Proteome of human high-grade serous ovarian cancer cells treated with GSK3, BCL2, MEK or PARP inhibitors

Cells derived from high-grade serous ovarian cancer were treated for 72 hours at each drug's IC50 with one of four inhibitors, and whole-cell proteomes were compared across treatments. Inhibiting GSK3 stabilises beta-catenin and activates Wnt signalling. BCL2 inhibitors block the anti-apoptotic protein BCL2, and MEK inhibitors shut down ERK signalling. PARP inhibitors impair DNA single-strand break repair and are used clinically in ovarian cancer.

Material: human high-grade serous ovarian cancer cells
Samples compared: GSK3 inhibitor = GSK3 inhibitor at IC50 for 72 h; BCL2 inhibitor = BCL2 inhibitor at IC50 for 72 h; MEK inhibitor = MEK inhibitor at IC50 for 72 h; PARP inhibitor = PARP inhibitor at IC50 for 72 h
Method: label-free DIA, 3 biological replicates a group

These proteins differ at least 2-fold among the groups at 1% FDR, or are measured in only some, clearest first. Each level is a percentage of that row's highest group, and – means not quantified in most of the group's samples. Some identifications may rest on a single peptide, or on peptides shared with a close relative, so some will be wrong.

gene,description,GSK3 inhibitor,BCL2 inhibitor,MEK inhibitor,PARP inhibitor
CLMN,Calmin,65,58,100,6
CDYL,Chromodomain Y-like protein,10,100,13,14
ACSL4,Long-chain-fatty-acid--CoA ligase 4,100,27,21,28
GDF15,Growth/differentiation factor 15,35,100,–,14
OCLN,Occludin,–,100,18,13
CDC27,Cell division cycle protein 27 homolog,12,100,88,52
ANLN,Anillin,93,14,33,100
PLPP3,Phospholipid phosphatase 3,70,28,75,100
P4HA2,Prolyl 4-hydroxylase subunit alpha-2,68,100,30,27
NDUFA11,NADH dehydrogenase [ubiquinone] 1 alpha subcomplex subunit 11,45,100,45,15
ARHGEF2,Rho guanine nucleotide exchange factor 2,100,98,26,60
HSPA5,Endoplasmic reticulum chaperone BiP,61,100,34,29
SLC3A2,Amino acid transporter heavy chain SLC3A2,89,100,29,46
MFN2,Mitofusin-2,84,22,69,100
NDUFB7,NADH dehydrogenase [ubiquinone] 1 beta subcomplex subunit 7,100,21,89,95
NDRG1,Protein NDRG1,28,100,52,23
DDX51,ATP-dependent RNA helicase DDX51,100,21,28,28
FOLR1,Folate receptor alpha,33,39,100,35
EPHA2,Ephrin type-A receptor 2,44,100,26,49
NEU1,Sialidase-1,94,33,100,69
SLC7A5,Large neutral amino acids transporter small subunit 1,81,100,27,45
TPM1,Tropomyosin alpha-1 chain,27,100,58,29
CEBPB,CCAAT/enhancer-binding protein beta,100,85,36,52
TOP2A,DNA topoisomerase 2-alpha,47,28,47,100
IL18,Interleukin-18,30,100,79,54
SH3KBP1,SH3 domain-containing kinase-binding protein 1,100,50,56,28
DDX21,Nucleolar RNA helicase 2,100,57,38,76
MMP24OS,Protein MMP24OS,–,38,100,27
TSC22D1,TSC22 domain family protein 1,100,42,26,–
CD320,CD320 antigen,100,28,41,57
FAH,Fumarylacetoacetase,100,33,30,30
PLD3,5'-3' exonuclease PLD3,72,33,100,70
AAMDC,Mth938 domain-containing protein,28,60,100,48
PKIG,cAMP-dependent protein kinase inhibitor gamma,33,61,100,65
UTP3,Something about silencing protein 10,100,29,61,66
CDH2,Cadherin-2,100,44,33,42
ASNS,Asparagine synthetase [glutamine-hydrolyzing],100,93,43,75
SLC34A2,Sodium-dependent phosphate transport protein 2B,33,63,100,78
ZNF428,Zinc finger protein 428,44,32,100,95
PNPLA2,Patatin-like phospholipase domain-containing protein 2,36,100,58,48
CTNNB1,Catenin beta-1,100,35,48,49
CASP4,Caspase-4,44,100,35,42
CALD1,Caldesmon,34,79,100,36
LAMA3,Laminin subunit alpha-3,37,100,81,53
KPNA2,Importin subunit alpha-1,44,47,45,100
TNC,Tenascin,39,100,33,66
CYP51A1,Lanosterol 14-alpha demethylase,100,48,32,52
CSRP2,Cysteine and glycine-rich protein 2,38,66,100,51
PBK,Lymphokine-activated killer T-cell-originated protein kinase,52,38,43,100
HAX1,HCLS1-associated protein X-1,100,36,44,67
KIFC1,Kinesin-like protein KIFC1,55,36,59,100
MRPL13,Large ribosomal subunit protein uL13m,98,38,93,100
MKI67,Proliferation marker protein Ki-67,54,40,54,100
TIMM50,Mitochondrial import inner membrane translocase subunit TIM50,86,40,50,100
UBE2H,Ubiquitin-conjugating enzyme E2 H,42,63,96,100
HSPG2,Basement membrane-specific heparan sulfate proteoglycan core protein,43,54,100,67
FLNC,Filamin-C,55,100,69,47
POLRMT,"DNA-directed RNA polymerase, mitochondrial",95,39,100,100
MRPL48,Large ribosomal subunit protein mL48,100,39,73,98
TUBB3,Tubulin beta-3 chain,43,100,93,45
MRPL41,Large ribosomal subunit protein mL41,100,40,93,91
MRPS31,Small ribosomal subunit protein mS31,100,41,87,93
CD59,CD59 glycoprotein,68,43,100,65
CAPS,Calcyphosin,48,80,100,73
EFEMP1,EGF-containing fibulin-like extracellular matrix protein 1,42,100,70,62
MYLK,"Myosin light chain kinase, smooth muscle",44,85,100,72
NCSTN,Nicastrin,100,48,60,67
TAPBP,Tapasin,65,41,100,56
CLU,Clusterin,100,47,100,90
HLA-B,"HLA class I histocompatibility antigen, B alpha chain",75,48,100,49
TFRC,Transferrin receptor protein 1,100,77,44,62
RRM1,Ribonucleoside-diphosphate reductase large subunit,64,45,54,100
GSKIP,GSK3B-interacting protein,97,50,43,100
MCM7,DNA replication licensing factor MCM7,78,48,62,100
GNL3,Guanine nucleotide-binding protein-like 3,100,64,48,65
SSH3,Protein phosphatase Slingshot homolog 3,45,47,100,71
PARD6B,Partitioning defective 6 homolog beta,48,69,100,80
DDX18,ATP-dependent RNA helicase DDX18,100,49,45,78
GHITM,Growth hormone-inducible transmembrane protein,86,47,84,100
PDCD11,Protein RRP5 homolog,100,55,47,73
PSPH,Phosphoserine phosphatase,100,69,47,63
EHD4,EH domain-containing protein 4,50,100,84,70
TXNRD1,"Thioredoxin reductase 1, cytoplasmic",49,100,63,54
HYOU1,Hypoxia up-regulated protein 1,97,100,47,58
GSN,Gelsolin,57,100,99,49
EEA1,Early endosome antigen 1,48,100,85,62
UTP18,U3 small nucleolar RNA-associated protein 18 homolog,100,56,50,69

Proliferation and mitosis proteins such as TOP2A, anillin and PBK reach their highest levels under PARP inhibition. This fits PARP inhibitors' known tendency to cause accumulation of cells in G2/M. Under BCL2 inhibition, the ER chaperone BiP (HSPA5), GDF15, NDRG1 and P4HA2 peak, a stress-response signature. Under MEK inhibition, EPHA2 and the amino-acid transporter subunits SLC7A5 and SLC3A2 are at their lowest, and GDF15 was not detected.